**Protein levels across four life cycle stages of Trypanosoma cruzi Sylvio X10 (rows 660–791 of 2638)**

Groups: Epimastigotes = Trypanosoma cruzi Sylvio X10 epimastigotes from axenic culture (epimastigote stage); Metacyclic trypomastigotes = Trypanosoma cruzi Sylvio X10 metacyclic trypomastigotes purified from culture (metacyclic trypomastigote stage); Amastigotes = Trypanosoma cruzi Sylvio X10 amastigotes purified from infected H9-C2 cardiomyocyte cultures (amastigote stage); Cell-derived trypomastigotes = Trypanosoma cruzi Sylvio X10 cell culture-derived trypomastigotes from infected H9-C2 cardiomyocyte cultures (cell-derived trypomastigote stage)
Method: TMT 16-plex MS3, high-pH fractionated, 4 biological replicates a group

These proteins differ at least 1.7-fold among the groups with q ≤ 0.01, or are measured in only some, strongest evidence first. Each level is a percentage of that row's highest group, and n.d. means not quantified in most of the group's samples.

symbol,protein_name,Epimastigotes,Metacyclic trypomastigotes,Amastigotes,Cell-derived trypomastigotes
C4B63_396g13,FYVE-type domain-containing protein,26,39,100,38
C4B63_2g311,Uncharacterized protein,65,25,42,100
C4B63_212g19,Putative 40S ribosomal protein S21,100,18,37,94
C3747_47g47,Present in the outer mitochondrial membrane proteome 25,100,30,24,33
C3747_299g10,DNA topoisomerase 2,92,53,21,100
TCDM_06094,Uncharacterized protein,100,61,18,28
TCDM_13787,Peptidyl-prolyl cis-trans isomerase,29,100,78,30
TCDM_06051,Uncharacterized protein,24,54,56,100
Tc00.1047053510885.30,Uncharacterized protein,100,16,26,25
C3747_63g35,serine O-acetyltransferase,76,100,23,25
TCDM_02059,Dynein regulatory complex subunit 3,15,92,43,100
C4B63_20g41,RNA helicase,100,43,24,32
C3747_121g20,Putative heat shock protein Hsp20,36,28,100,100
C3747_148g104,Peptide deformylase,100,22,50,50
TCDM_07735,SURF1-like protein,100,63,31,41
C4B63_19g181,Ribosomal protein L23,100,50,21,21
C4B63_24g218,PQ loop repeat protein,53,83,100,24
Tc00.1047053508461.310,"Protein kinase A catalytic subunit isoform 1, putative",25,100,15,51
C4B63_2g1634c,Uncharacterized protein,26,100,81,56
TCDM_05225,Aminopeptidase,31,23,100,50
A0SZK3,Thiol transferase Tc52,100,90,10,17
C3747_10g6,Putative receptor for activated C kinase 1,100,27,24,48
TCDM_01282,Glucosidase 2 subunit beta,39,22,100,89
C3747_99g670c,Putative 60S ribosomal protein L36,78,22,39,100
Tc00.1047053506213.80,"60S ribosomal protein L17, putative",56,15,33,100
TCDM_06838,Uncharacterized protein,20,46,100,20
C4B63_30g212,Uncharacterized protein,41,28,100,39
Tc00.1047053508533.40,Ecotin-like protein 2,20,57,100,36
C4B63_11g25,(d)CMP kinase,23,95,67,100
C4B63_87g5,Transmembrane 9 superfamily member,20,46,100,80
TCDM_10211,Exonuclease domain-containing protein,100,17,26,23
C3747_35g119,Putative inosine-guanine nucleoside hydrolase,20,100,59,81
Tc00.1047053503459.10,Sperm microtubule inner protein 1 C-terminal domain-containing protein,17,100,30,75
Tc00.1047053506869.60,"Protein kinase, putative",18,41,100,47
C3747_57g66,Putative Mitochondrial ribosomal protein S18,100,47,25,23
C4B63_480g12,Putative cysteine peptidase,30,28,100,20
C3747_7g136,Zinc-finger of a C2HC-type,18,29,48,100
C3747_28g227,Aldehyde dehydrogenase,71,27,84,100
TCDM_03354,Flagellar Member 5,13,100,22,89
C3747_193g64,40S ribosomal protein S3,100,26,24,50
C4B63_4g98,Uncharacterized protein,15,80,34,100
C4B63_101g13,Uncharacterized protein,19,100,46,84
C3747_19g162,Putative mitochondrial intermediate peptidase,100,61,30,35
C4B63_67g26,"Putative trans-sialidase, Group II",n.d.,6,n.d.,100
C4B63_84g81,Putative Archaic translocase of outer membrane 11 kDa subunit,70,39,19,100
TCDM_09575,Trichohyalin,100,23,83,30
C3747_15g396,Uncharacterized protein,29,20,19,100
Tc00.1047053508811.30,Uncharacterized protein,100,31,24,16
C4B63_212g15,PDZ domain-containing protein,29,25,100,71
Tc00.1047053506755.160,"AAA ATPase, putative",100,33,24,51
Tc00.1047053511911.110,ATP-dependent RNA helicase,100,22,20,41
C4B63_9g220,Thioredoxin domain-containing protein,100,25,17,32
C4B63_4g118,Hsp70 protein,100,32,21,38
TCDM_14244,Poly-zinc finger protein 2,51,22,23,100
C4B63_235g10,Transmembrane protein,85,24,32,100
ECC02_004710,PH domain-containing protein,17,50,100,82
C4B63_201g21,Putative retrotransposon hot spot (RHS) protein,36,100,48,25
C4B63_46g86,DUF155 domain-containing protein,26,71,100,64
C3747_62g760c,Putative 60S ribosomal protein L30,100,34,28,83
Tc00.1047053503897.70,Uncharacterized protein,32,20,100,47
C4B63_2g4,ubiquitinyl hydrolase 1,27,54,100,37
Tc00.1047053507057.30,"Arginine N-methyltransferase, type I",29,24,n.d.,100
C3747_159g77,Opioid growth factor receptor (OGFr) conserved domain-containing protein,100,34,16,19
C4B63_63g99,Putative legume-like lectin,22,40,100,65
TCDM_01736,NadR/Ttd14 AAA domain-containing protein,26,100,64,74
C4B63_356g4,Hexosyltransferase,100,22,23,87
C4B63_39g344,Putative 14-3-3 protein 1,31,44,100,73
C3747_18g224,Activator of Hsp90 ATPase AHSA1-like N-terminal domain-containing protein,36,28,100,76
TCDM_09531,Hydroxymethylglutaryl-coenzyme A synthase N-terminal domain-containing protein,100,56,25,38
Tc00.1047053508689.20,RRM domain-containing protein,100,35,24,43
C4B63_14g78,Putative Mechanosensitive ion channel MscS,100,83,96,27
C4B63_45g133,Putative splicing factor TSR1,29,39,100,43
Tc00.1047053506693.50,Uncharacterized protein,29,66,24,100
C3747_115g107,Fibronectin type-III domain-containing protein,42,100,14,81
TCDM_02352,RNA-binding protein,100,27,19,21
Tc00.1047053509331.74,Uncharacterized protein,59,100,37,29
C4B63_4g269,Uncharacterized protein,17,72,34,100
C3747_40g133,Small ribosomal subunit protein uS5 C-terminal domain-containing protein,100,65,24,31
C3747_45g253,Uncharacterized protein,100,43,22,22
C4B63_56g59,Leucine-rich repeat protein (LRRP),13,100,25,58
C4B63_2g816,Uncharacterized protein,38,84,21,100
C4B63_116g4,Plasma membrane ATPase,25,100,21,11
C4B63_17g171,adenylate cyclase,16,100,16,20
C4B63_128g49,RNA helicase,100,24,27,45
MOQ_005684,Serine/threonine-protein phosphatase,52,100,40,21
C3747_33g237,CDC16,20,35,100,32
C4B63_102g56,Uncharacterized protein,19,34,100,90
C4B63_148g34,Putative pumilio/PUF RNA binding protein 7,100,17,24,37
C3747_19g72,Kinetoplast DNA-associated protein,37,25,100,22
TCDM_04573,Uncharacterized protein,100,19,18,29
C3747_9g255,Putative calpain-like cysteine peptidase,57,100,27,29
TCDM_04273,Uncharacterized protein,17,100,38,88
TCDM_00269,SET domain-containing protein,100,51,26,33
ECC02_007536,Uncharacterized protein,50,27,100,36
C4B63_282g14,Tyrosine-protein phosphatase domain-containing protein,71,100,17,20
C4B63_45g134,Putative ras-related protein RAB1A,31,57,100,67
C3747_32g278,Putative cytochrome b-domain protein,100,76,25,19
C4B63_192g14,OCRE domain-containing protein,14,51,100,38
TCDM_05642,Uncharacterized protein,100,30,23,68
TCDM_01223,Eukaryotic translation initiation factor 3 subunit L,100,45,31,62
TCDM_04999,SMP-LTD domain-containing protein,23,47,100,40
C3747_48g26,Phospholipid-transporting ATPase,79,100,51,23
Tc00.1047053508827.70,"40S ribosomal protein S17, putative",25,19,37,100
C4B63_391g13,Putative Ubiquitin-like modifier-activating enzyme ATG7,28,58,100,70
C4B63_4g462,Putative arginase,100,93,24,20
C4B63_32g46,Calpain-like cysteine peptidase,13,100,20,92
C3747_112g146,non-specific serine/threonine protein kinase,27,29,100,46
C4B63_76g32,"Putative guide RNA associated protein, GAP2",100,22,51,33
C4B63_81g63,Glyceraldehyde-3-phosphate dehydrogenase,32,52,42,100
TCDM_04105,Squalene monooxygenase,100,51,20,49
C4B63_157g36,"Putative trans-sialidase, Group II",n.d.,100,19,15
Q08661,Surface glycoprotein,12,100,12,12
C4B63_83g84,Uncharacterized protein,100,67,19,25
Tc00.1047053509455.80,GTP-binding nuclear protein,34,53,100,74
TCDM_07814,GRAM domain-containing protein,28,55,100,40
C4B63_7g428,Uncharacterized protein,30,100,35,85
Tc00.1047053503453.30,"60S ribosomal protein L30, putative",100,22,22,47
Tc00.1047053503971.50,Trichohyalin-plectin-homology domain-containing protein,46,100,22,41
C4B63_13g160,"Putative 6-phosphofructo-2-kinase/fructose-2,6-bisphosphatase, putative",29,100,21,45
C4B63_148g35,Putative zinc finger protein 2,100,22,28,91
C3747_70g81,"Putative ADP-ribosylation factor-like 2, arl2",25,61,70,100
TCDM_14247,Ankyrin repeat protein,34,100,15,56
C4B63_23g130,fumarate hydratase,17,100,24,67
MOQ_000964,FYVE-type domain-containing protein,27,46,100,30
TCDM_00817,Uncharacterized protein,30,48,87,100
TCDM_07553,Uncharacterized protein,100,84,26,35
C3747_384g6,Protein phosphatase,100,57,21,25
Tc00.1047053508661.20,Ubiquitin-ribosomal protein eL40 fusion protein,100,26,34,78
C4B63_81g98,Uncharacterized protein,19,100,43,99
TCDM_09536,Basal body component,35,46,100,45
TCDM_00869,Aspartate aminotransferase,100,50,13,31
C4B63_134g36,Putative dihydroorotase,100,85,25,40